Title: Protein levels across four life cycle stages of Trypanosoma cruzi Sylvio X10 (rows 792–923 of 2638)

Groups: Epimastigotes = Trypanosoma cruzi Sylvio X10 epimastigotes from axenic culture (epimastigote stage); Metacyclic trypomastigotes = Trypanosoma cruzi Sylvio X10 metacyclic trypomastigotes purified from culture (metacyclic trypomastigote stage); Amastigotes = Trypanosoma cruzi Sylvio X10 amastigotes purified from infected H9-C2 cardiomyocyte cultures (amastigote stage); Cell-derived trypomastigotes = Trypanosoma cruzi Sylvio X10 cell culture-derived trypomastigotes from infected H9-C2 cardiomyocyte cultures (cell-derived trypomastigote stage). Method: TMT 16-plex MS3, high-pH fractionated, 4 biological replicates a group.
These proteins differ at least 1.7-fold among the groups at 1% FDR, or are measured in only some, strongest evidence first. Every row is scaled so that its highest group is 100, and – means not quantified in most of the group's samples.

Uncharacterized protein (C4B63_22g77): Epimastigotes = 100, Metacyclic trypomastigotes = 25, Amastigotes = 44, Cell-derived trypomastigotes = 21; Cysteine dioxygenase (TCDM_01935): Epimastigotes = 33, Metacyclic trypomastigotes = 46, Amastigotes = 100, Cell-derived trypomastigotes = 80; Dihydroorotate dehydrogenase (fumarate) (C4B63_31g265): Epimastigotes = 28, Metacyclic trypomastigotes = 51, Amastigotes = 100, Cell-derived trypomastigotes = 53; Quinone oxidoreductase (TCDM_00376): Epimastigotes = 100, Metacyclic trypomastigotes = 57, Amastigotes = 21, Cell-derived trypomastigotes = 36; nicotinamidase (ECC02_006641): Epimastigotes = 100, Metacyclic trypomastigotes = 40, Amastigotes = 15, Cell-derived trypomastigotes = 24; UDP-GlcNAc:polypeptide N-acetylglucosaminyltransferase (TCDM_05104): Epimastigotes = 69, Metacyclic trypomastigotes = 25, Amastigotes = 38, Cell-derived trypomastigotes = 100; TOG domain-containing protein (TCDM_01419): Epimastigotes = 36, Metacyclic trypomastigotes = 33, Amastigotes = 100, Cell-derived trypomastigotes = 45; Large ribosomal subunit protein mL46 (C3747_10g335): Epimastigotes = 100, Metacyclic trypomastigotes = 57, Amastigotes = 22, Cell-derived trypomastigotes = 36; Calcium motive P-type ATPase (TCDM_07968): Epimastigotes = 31, Metacyclic trypomastigotes = 65, Amastigotes = 100, Cell-derived trypomastigotes = 72; Ribonucleoside-diphosphate reductase small chain (TCDM_08240): Epimastigotes = 44, Metacyclic trypomastigotes = 24, Amastigotes = 35, Cell-derived trypomastigotes = 100; Syntaxin, putative (Tc00.1047053508465.120): Epimastigotes = 31, Metacyclic trypomastigotes = 44, Amastigotes = 100, Cell-derived trypomastigotes = 29; Uncharacterized protein (TCDM_11776): Epimastigotes = 85, Metacyclic trypomastigotes = 29, Amastigotes = 31, Cell-derived trypomastigotes = 100; Putative ubiquitin hydrolase (C3747_41g116): Epimastigotes = 22, Metacyclic trypomastigotes = 29, Amastigotes = 100, Cell-derived trypomastigotes = 50; Myosin motor domain-containing protein (ECC02_000733): Epimastigotes = 100, Metacyclic trypomastigotes = 17, Amastigotes = 39, Cell-derived trypomastigotes = 30; phosphopyruvate hydratase (C4B63_20g218): Epimastigotes = 21, Metacyclic trypomastigotes = 100, Amastigotes = 37, Cell-derived trypomastigotes = 79; Putative aldehyde dehydrogenase (C3747_155g13): Epimastigotes = 31, Metacyclic trypomastigotes = 84, Amastigotes = 100, Cell-derived trypomastigotes = 43; Uncharacterized protein (C4B63_98g2): Epimastigotes = 28, Metacyclic trypomastigotes = 63, Amastigotes = 87, Cell-derived trypomastigotes = 100; Uncharacterized protein (Tc00.1047053506315.20): Epimastigotes = 100, Metacyclic trypomastigotes = 37, Amastigotes = 24, Cell-derived trypomastigotes = 30; Putative mitochondrial RNA binding complex 1 subunit (C4B63_11g70): Epimastigotes = 100, Metacyclic trypomastigotes = 23, Amastigotes = 50, Cell-derived trypomastigotes = 37.
J domain-containing protein (TCDM_06728): Epimastigotes = 34, Metacyclic trypomastigotes = 28, Amastigotes = 95, Cell-derived trypomastigotes = 100; Dynein light chain roadblock (C3747_1g174c): Epimastigotes = 22, Metacyclic trypomastigotes = 100, Amastigotes = 46, Cell-derived trypomastigotes = 64; 60S acidic ribosomal protein P0 (C4B63_2g517): Epimastigotes = 100, Metacyclic trypomastigotes = 35, Amastigotes = 31, Cell-derived trypomastigotes = 73; Tripartite attachment complex protein 102 (C4B63_76g58): Epimastigotes = 100, Metacyclic trypomastigotes = 24, Amastigotes = 60, Cell-derived trypomastigotes = 29; Proline dehydrogenase (C4B63_37g368): Epimastigotes = 80, Metacyclic trypomastigotes = 100, Amastigotes = 42, Cell-derived trypomastigotes = 33; Putative dynein heavy chain (TCDM_03949): Epimastigotes = 25, Metacyclic trypomastigotes = 20, Amastigotes = 20, Cell-derived trypomastigotes = 100; Putative RNA-editing complex protein MP81 (TCDM_06022): Epimastigotes = 100, Metacyclic trypomastigotes = 24, Amastigotes = 23, Cell-derived trypomastigotes = 27; P25-alpha (Tc00.1047053504199.20): Epimastigotes = 20, Metacyclic trypomastigotes = 94, Amastigotes = 56, Cell-derived trypomastigotes = 100; ATPase ASNA1 homolog (C4B63_212g12): Epimastigotes = 30, Metacyclic trypomastigotes = 33, Amastigotes = 84, Cell-derived trypomastigotes = 100; Putative Mitochondrial SSU ribosomal protein (C4B63_2g442): Epimastigotes = 100, Metacyclic trypomastigotes = 94, Amastigotes = 25, Cell-derived trypomastigotes = 39; Uncharacterized protein (C4B63_18g252): Epimastigotes = 50, Metacyclic trypomastigotes = 100, Amastigotes = 31, Cell-derived trypomastigotes = 41; Uncharacterized protein (C3747_60g169): Epimastigotes = 100, Metacyclic trypomastigotes = 23, Amastigotes = 30, Cell-derived trypomastigotes = 58; RNA editing complex protein MP63, putative (Tc00.1047053506247.30): Epimastigotes = 100, Metacyclic trypomastigotes = 41, Amastigotes = 34, Cell-derived trypomastigotes = 22; Putative retrotransposon hot spot (RHS) protein (C4B63_41g299): Epimastigotes = 100, Metacyclic trypomastigotes = 62, Amastigotes = 25, Cell-derived trypomastigotes = 29; Present in the outer mitochondrial membrane proteome 10 (C4B63_5g352): Epimastigotes = 100, Metacyclic trypomastigotes = 33, Amastigotes = 25, Cell-derived trypomastigotes = 42; Glutathione peroxidase (C4B63_8g485): Epimastigotes = 65, Metacyclic trypomastigotes = 88, Amastigotes = 100, Cell-derived trypomastigotes = 33; Uncharacterized protein (TCDM_07383): Epimastigotes = 19, Metacyclic trypomastigotes = 100, Amastigotes = 42, Cell-derived trypomastigotes = 78; Uncharacterized protein (Tc00.1047053510431.20): Epimastigotes = 22, Metacyclic trypomastigotes = 100, Amastigotes = 47, Cell-derived trypomastigotes = 55; Protein transport protein Sec13 (TCDM_00420): Epimastigotes = 24, Metacyclic trypomastigotes = 42, Amastigotes = 100, Cell-derived trypomastigotes = 42.
Cytochrome c oxidase assembly protein PET191 (Tc00.1047053508257.204): Epimastigotes = 100, Metacyclic trypomastigotes = 44, Amastigotes = 26, Cell-derived trypomastigotes = 28; Dolichyl-P-Man:GDP-Man5GlcNAc2-PP-dolichyl alpha-1,3-mannosyltransferase (TCDM_06548): Epimastigotes = 27, Metacyclic trypomastigotes = 32, Amastigotes = 58, Cell-derived trypomastigotes = 100; Uncharacterized protein (ECC02_008192): Epimastigotes = 31, Metacyclic trypomastigotes = 36, Amastigotes = 100, Cell-derived trypomastigotes = 27; V-type proton ATPase subunit G (C3747_21g16): Epimastigotes = 29, Metacyclic trypomastigotes = 37, Amastigotes = 100, Cell-derived trypomastigotes = 58; RRM domain-containing protein (C3747_140g67): Epimastigotes = 31, Metacyclic trypomastigotes = 53, Amastigotes = 100, Cell-derived trypomastigotes = 47; Squalene synthase (Tc00.1047053507897.20): Epimastigotes = 100, Metacyclic trypomastigotes = 39, Amastigotes = 22, Cell-derived trypomastigotes = 79; Prefoldin subunit 2 (TCDM_14024): Epimastigotes = 100, Metacyclic trypomastigotes = 23, Amastigotes = 27, Cell-derived trypomastigotes = 33; Cytochrome b5 heme-binding domain-containing protein (TCDM_07527): Epimastigotes = 54, Metacyclic trypomastigotes = 25, Amastigotes = 100, Cell-derived trypomastigotes = 91; Diphosphomevalonate decarboxylase (C4B63_4g383): Epimastigotes = 100, Metacyclic trypomastigotes = 62, Amastigotes = 24, Cell-derived trypomastigotes = 46; Uncharacterized protein (C4B63_95g37): Epimastigotes = 21, Metacyclic trypomastigotes = 100, Amastigotes = 54, Cell-derived trypomastigotes = 67; adenine phosphoribosyltransferase (C4B63_8g560): Epimastigotes = 100, Metacyclic trypomastigotes = 76, Amastigotes = 19, Cell-derived trypomastigotes = 22; Putative Midasin (C4B63_22g288): Epimastigotes = 100, Metacyclic trypomastigotes = 24, Amastigotes = 23, Cell-derived trypomastigotes = 43; Ribosomal protein L30 ferredoxin-like fold domain-containing protein (TCDM_13936): Epimastigotes = 100, Metacyclic trypomastigotes = 56, Amastigotes = 27, Cell-derived trypomastigotes = 29; DNA topoisomerase 2 (TCDM_03128): Epimastigotes = 100, Metacyclic trypomastigotes = 20, Amastigotes = 40, Cell-derived trypomastigotes = 36; Uncharacterized protein (TCDM_14088): Epimastigotes = 100, Metacyclic trypomastigotes = 26, Amastigotes = 89, Cell-derived trypomastigotes = 44; Integral membrane bound transporter domain-containing protein (C4B63_41g197): Epimastigotes = 45, Metacyclic trypomastigotes = 100, Amastigotes = 29, Cell-derived trypomastigotes = 26; SCD domain-containing protein (Tc00.1047053506327.30): Epimastigotes = 100, Metacyclic trypomastigotes = 26, Amastigotes = 96, Cell-derived trypomastigotes = 38; COX assembly mitochondrial protein (TCDM_03061): Epimastigotes = 100, Metacyclic trypomastigotes = 42, Amastigotes = 34, Cell-derived trypomastigotes = 22; Putative antigenic protein (C4B63_7g203): Epimastigotes = 25, Metacyclic trypomastigotes = 100, Amastigotes = 32, Cell-derived trypomastigotes = 67.
FYVE-type domain-containing protein (C4B63_80g30): Epimastigotes = 30, Metacyclic trypomastigotes = 56, Amastigotes = 100, Cell-derived trypomastigotes = 62; ER membrane protein complex subunit 1 (TCDM_02452): Epimastigotes = 100, Metacyclic trypomastigotes = 41, Amastigotes = 31, Cell-derived trypomastigotes = 53; TATA-binding protein interacting (TIP20) domain-containing protein (C4B63_19g186): Epimastigotes = 38, Metacyclic trypomastigotes = 26, Amastigotes = 34, Cell-derived trypomastigotes = 100; Uncharacterized protein (C3747_220g69): Epimastigotes = 26, Metacyclic trypomastigotes = 69, Amastigotes = 87, Cell-derived trypomastigotes = 100; CRAL-TRIO domain-containing protein (TCDM_00135): Epimastigotes = 100, Metacyclic trypomastigotes = 36, Amastigotes = 31, Cell-derived trypomastigotes = 82; Abnormal spindle-like microcephaly-associated protein ASH domain-containing protein (TCDM_04803): Epimastigotes = 40, Metacyclic trypomastigotes = 100, Amastigotes = 16, Cell-derived trypomastigotes = 87; EXPERA domain-containing protein (C4B63_19g28): Epimastigotes = 100, Metacyclic trypomastigotes = 38, Amastigotes = 18, Cell-derived trypomastigotes = 23; Putative transportin2-like protein (C4B63_150g39): Epimastigotes = 28, Metacyclic trypomastigotes = 49, Amastigotes = 100, Cell-derived trypomastigotes = 66; MORN repeat-containing protein (Tc00.1047053506475.40): Epimastigotes = 27, Metacyclic trypomastigotes = 46, Amastigotes = 100, Cell-derived trypomastigotes = 73; Putative RNA-binding protein 29 (C3747_18g223): Epimastigotes = 83, Metacyclic trypomastigotes = 22, Amastigotes = 100, Cell-derived trypomastigotes = 63; Leucine-rich repeat protein (LRRP) (C4B63_58g58): Epimastigotes = 22, Metacyclic trypomastigotes = 100, Amastigotes = 50, Cell-derived trypomastigotes = 62; Zinc finger protein 2 (Tc00.1047053509231.39): Epimastigotes = 27, Metacyclic trypomastigotes = 28, Amastigotes = 100, Cell-derived trypomastigotes = 87; Splicing factor 3A, putative (Tc00.1047053507023.230): Epimastigotes = 38, Metacyclic trypomastigotes = 34, Amastigotes = 100, Cell-derived trypomastigotes = 78; inorganic diphosphatase (TCDM_13977): Epimastigotes = 100, Metacyclic trypomastigotes = 69, Amastigotes = 45, Cell-derived trypomastigotes = 35; Elongation factor G, mitochondrial (Tc00.1047053506583.60): Epimastigotes = 100, Metacyclic trypomastigotes = 82, Amastigotes = 23, Cell-derived trypomastigotes = 37; Ribosome biogenesis regulatory protein (C4B63_42g179): Epimastigotes = 100, Metacyclic trypomastigotes = 17, Amastigotes = 30, Cell-derived trypomastigotes = 34; 60S ribosomal protein L12, putative (Tc00.1047053511071.171): Epimastigotes = 100, Metacyclic trypomastigotes = 28, Amastigotes = 26, Cell-derived trypomastigotes = 58; non-specific serine/threonine protein kinase (C4B63_7g98): Epimastigotes = 46, Metacyclic trypomastigotes = 24, Amastigotes = 73, Cell-derived trypomastigotes = 100; Rab GDP dissociation inhibitor (TCDM_06527): Epimastigotes = 36, Metacyclic trypomastigotes = 84, Amastigotes = 100, Cell-derived trypomastigotes = 98.
glycerol kinase (MOQ_004464): Epimastigotes = 22, Metacyclic trypomastigotes = 81, Amastigotes = 100, Cell-derived trypomastigotes = 40; Trichohyalin (MOQ_006436): Epimastigotes = 31, Metacyclic trypomastigotes = 27, Amastigotes = 100, Cell-derived trypomastigotes = 58; Nudix hydrolase domain-containing protein (Tc00.1047053506821.100): Epimastigotes = 34, Metacyclic trypomastigotes = 66, Amastigotes = 100, Cell-derived trypomastigotes = 77; Serine/threonine-protein kinase TOR (C4B63_7g424): Epimastigotes = 22, Metacyclic trypomastigotes = 51, Amastigotes = 100, Cell-derived trypomastigotes = 69; Putative R27-2 protein (C4B63_58g145): Epimastigotes = 74, Metacyclic trypomastigotes = 26, Amastigotes = 100, Cell-derived trypomastigotes = 34; ATP synthase subunit gamma, mitochondrial (C4B63_43g126): Epimastigotes = 35, Metacyclic trypomastigotes = 52, Amastigotes = 100, Cell-derived trypomastigotes = 60; Uncharacterized protein (TCDM_03814): Epimastigotes = 21, Metacyclic trypomastigotes = 100, Amastigotes = 46, Cell-derived trypomastigotes = 82; Paraflagellar rod protein PFR5 (Q5XLF1): Epimastigotes = 17, Metacyclic trypomastigotes = 100, Amastigotes = 33, Cell-derived trypomastigotes = 84; Ubiquitin-like domain-containing protein (ECC02_000533): Epimastigotes = 32, Metacyclic trypomastigotes = 37, Amastigotes = 100, Cell-derived trypomastigotes = 47; Metal-dependent protein hydrolase (C4B63_122g4): Epimastigotes = 34, Metacyclic trypomastigotes = 53, Amastigotes = 89, Cell-derived trypomastigotes = 100; Uncharacterized protein (C4B63_253g14): Epimastigotes = 100, Metacyclic trypomastigotes = 21, Amastigotes = 54, Cell-derived trypomastigotes = 23; Protein tyrosine phosphatase PRL-1 (C4B63_35g179): Epimastigotes = 100, Metacyclic trypomastigotes = 41, Amastigotes = 41, Cell-derived trypomastigotes = 25; Chaperone DnaJ protein, putative (Tc00.1047053510575.200): Epimastigotes = 100, Metacyclic trypomastigotes = 26, Amastigotes = 25, Cell-derived trypomastigotes = 27; EF-hand domain-containing protein (ECC02_002331): Epimastigotes = 100, Metacyclic trypomastigotes = 22, Amastigotes = 53, Cell-derived trypomastigotes = 43; Choline/carnitine acyltransferase domain-containing protein (TCDM_01809): Epimastigotes = 42, Metacyclic trypomastigotes = 51, Amastigotes = 32, Cell-derived trypomastigotes = 100; Letm1 RBD domain-containing protein (C4B63_43g160): Epimastigotes = 35, Metacyclic trypomastigotes = 77, Amastigotes = 100, Cell-derived trypomastigotes = 45; 2-oxoisovalerate dehydrogenase subunit alpha (TCDM_04186): Epimastigotes = 100, Metacyclic trypomastigotes = 88, Amastigotes = 74, Cell-derived trypomastigotes = 31; Putative retrotransposon hot spot (RHS) protein (C4B63_1g1402): Epimastigotes = 100, Metacyclic trypomastigotes = 86, Amastigotes = 63, Cell-derived trypomastigotes = 38; Proteasome subunit beta (MOQ_001192): Epimastigotes = 27, Metacyclic trypomastigotes = 77, Amastigotes = 95, Cell-derived trypomastigotes = 100.
Putative heat shock protein 70 (Hsp70) (C3747_788g8): Epimastigotes = 100, Metacyclic trypomastigotes = 9, Amastigotes = –, Cell-derived trypomastigotes = 19; Translation elongation factor KOW-like domain-containing protein (C4B63_11g79): Epimastigotes = 100, Metacyclic trypomastigotes = 58, Amastigotes = 28, Cell-derived trypomastigotes = 26; Putative retrotransposon hot spot (RHS) protein (C4B63_7g444): Epimastigotes = 100, Metacyclic trypomastigotes = 73, Amastigotes = 37, Cell-derived trypomastigotes = 31; Putative mitochondrial RNA binding protein (C4B63_44g192): Epimastigotes = 24, Metacyclic trypomastigotes = 38, Amastigotes = 100, Cell-derived trypomastigotes = 85; Protein transport protein SEC23 (C4B63_21g264): Epimastigotes = 33, Metacyclic trypomastigotes = 46, Amastigotes = 100, Cell-derived trypomastigotes = 84; NADH-ubiquinone oxidoreductase complex I subunit (Tc00.1047053503453.10): Epimastigotes = 100, Metacyclic trypomastigotes = 25, Amastigotes = 52, Cell-derived trypomastigotes = 36; Uncharacterized protein (TCDM_03219): Epimastigotes = 22, Metacyclic trypomastigotes = 100, Amastigotes = 50, Cell-derived trypomastigotes = 98; Putative actin 3 (C4B63_28g68): Epimastigotes = 100, Metacyclic trypomastigotes = 27, Amastigotes = 22, Cell-derived trypomastigotes = 42; Peptidase M20 dimerisation domain-containing protein (ECC02_013812): Epimastigotes = 64, Metacyclic trypomastigotes = 100, Amastigotes = 21, Cell-derived trypomastigotes = 49; Uncharacterized protein (C3747_66g82): Epimastigotes = 22, Metacyclic trypomastigotes = 30, Amastigotes = 100, Cell-derived trypomastigotes = 38; Uncharacterized protein (Tc00.1047053507949.50): Epimastigotes = 100, Metacyclic trypomastigotes = 21, Amastigotes = 37, Cell-derived trypomastigotes = 30; Methyltransferase (Tc00.1047053510055.60): Epimastigotes = 100, Metacyclic trypomastigotes = 73, Amastigotes = 27, Cell-derived trypomastigotes = 71; Uncharacterized protein (Tc00.1047053511033.29): Epimastigotes = 100, Metacyclic trypomastigotes = 22, Amastigotes = 18, Cell-derived trypomastigotes = 27; Nucleoporin NSP1-like C-terminal domain-containing protein (TCDM_04830): Epimastigotes = 35, Metacyclic trypomastigotes = 70, Amastigotes = 100, Cell-derived trypomastigotes = 49; urocanate hydratase (C4B63_11g40): Epimastigotes = 100, Metacyclic trypomastigotes = 80, Amastigotes = 29, Cell-derived trypomastigotes = 25; Uncharacterized protein (TCDM_10376): Epimastigotes = 26, Metacyclic trypomastigotes = 32, Amastigotes = 65, Cell-derived trypomastigotes = 100; Rhodanese domain-containing protein (Tc00.1047053510445.61): Epimastigotes = 100, Metacyclic trypomastigotes = 33, Amastigotes = 22, Cell-derived trypomastigotes = 38; DNA-(apurinic or apyrimidinic site) endonuclease (C3747_6g520): Epimastigotes = 26, Metacyclic trypomastigotes = 78, Amastigotes = 87, Cell-derived trypomastigotes = 100; NADH-cytochrome b5 reductase (C4B63_9g494): Epimastigotes = 36, Metacyclic trypomastigotes = 100, Amastigotes = 45, Cell-derived trypomastigotes = 29.
Phosphodiesterase (C4B63_26g201): Epimastigotes = 15, Metacyclic trypomastigotes = 100, Amastigotes = 20, Cell-derived trypomastigotes = 61; Uncharacterized protein (C4B63_42g225): Epimastigotes = 27, Metacyclic trypomastigotes = 34, Amastigotes = 100, Cell-derived trypomastigotes = 55; Putative Unc104-like kinesin (C3747_29g255): Epimastigotes = 100, Metacyclic trypomastigotes = 27, Amastigotes = 37, Cell-derived trypomastigotes = 35; Guanine nucleotide-binding protein beta subunit-like protein, putative (Tc00.1047053509877.30): Epimastigotes = 46, Metacyclic trypomastigotes = 34, Amastigotes = 100, Cell-derived trypomastigotes = 65; isoleucine--tRNA ligase (TCDM_03509): Epimastigotes = 42, Metacyclic trypomastigotes = 41, Amastigotes = 83, Cell-derived trypomastigotes = 100; DUF3456 domain-containing protein (TCDM_06695): Epimastigotes = 29, Metacyclic trypomastigotes = 19, Amastigotes = 35, Cell-derived trypomastigotes = 100; Rab-GAP TBC domain-containing protein (MOQ_006387): Epimastigotes = 100, Metacyclic trypomastigotes = 13, Amastigotes = –, Cell-derived trypomastigotes = 15; 3-methyl-2-oxobutanoate dehydrogenase (2-methylpropanoyl-transferring) (Tc00.1047053511469.100): Epimastigotes = 100, Metacyclic trypomastigotes = 86, Amastigotes = 51, Cell-derived trypomastigotes = 20; Uncharacterized protein (C3747_252g24): Epimastigotes = 43, Metacyclic trypomastigotes = 26, Amastigotes = 72, Cell-derived trypomastigotes = 100; Trans-sialidase, putative (MOQ_002422): Epimastigotes = 23, Metacyclic trypomastigotes = 100, Amastigotes = 41, Cell-derived trypomastigotes = 79; Uncharacterized protein (C4B63_56g151): Epimastigotes = 30, Metacyclic trypomastigotes = 69, Amastigotes = 100, Cell-derived trypomastigotes = 73; Putative ribosome biogenesis protein (C3747_2g483): Epimastigotes = 81, Metacyclic trypomastigotes = 26, Amastigotes = 60, Cell-derived trypomastigotes = 100; Mucin-associated surface protein (MASP) (C4B63_1g665): Epimastigotes = 45, Metacyclic trypomastigotes = 27, Amastigotes = 22, Cell-derived trypomastigotes = 100; Damage-control phosphatase ARMT1-like metal-binding domain-containing protein (C4B63_30g193): Epimastigotes = 31, Metacyclic trypomastigotes = 45, Amastigotes = 75, Cell-derived trypomastigotes = 100; Putative vesicle transport v-SNARE protein (C4B63_61g20): Epimastigotes = 63, Metacyclic trypomastigotes = 54, Amastigotes = 100, Cell-derived trypomastigotes = 33; SET domain-containing protein (ECC02_005910): Epimastigotes = 26, Metacyclic trypomastigotes = 44, Amastigotes = 100, Cell-derived trypomastigotes = 92; Flagellar Member 7 (C4B63_20g154): Epimastigotes = 38, Metacyclic trypomastigotes = 100, Amastigotes = 22, Cell-derived trypomastigotes = 80; Uncharacterized protein (C3747_97g183): Epimastigotes = 21, Metacyclic trypomastigotes = 97, Amastigotes = 49, Cell-derived trypomastigotes = 100.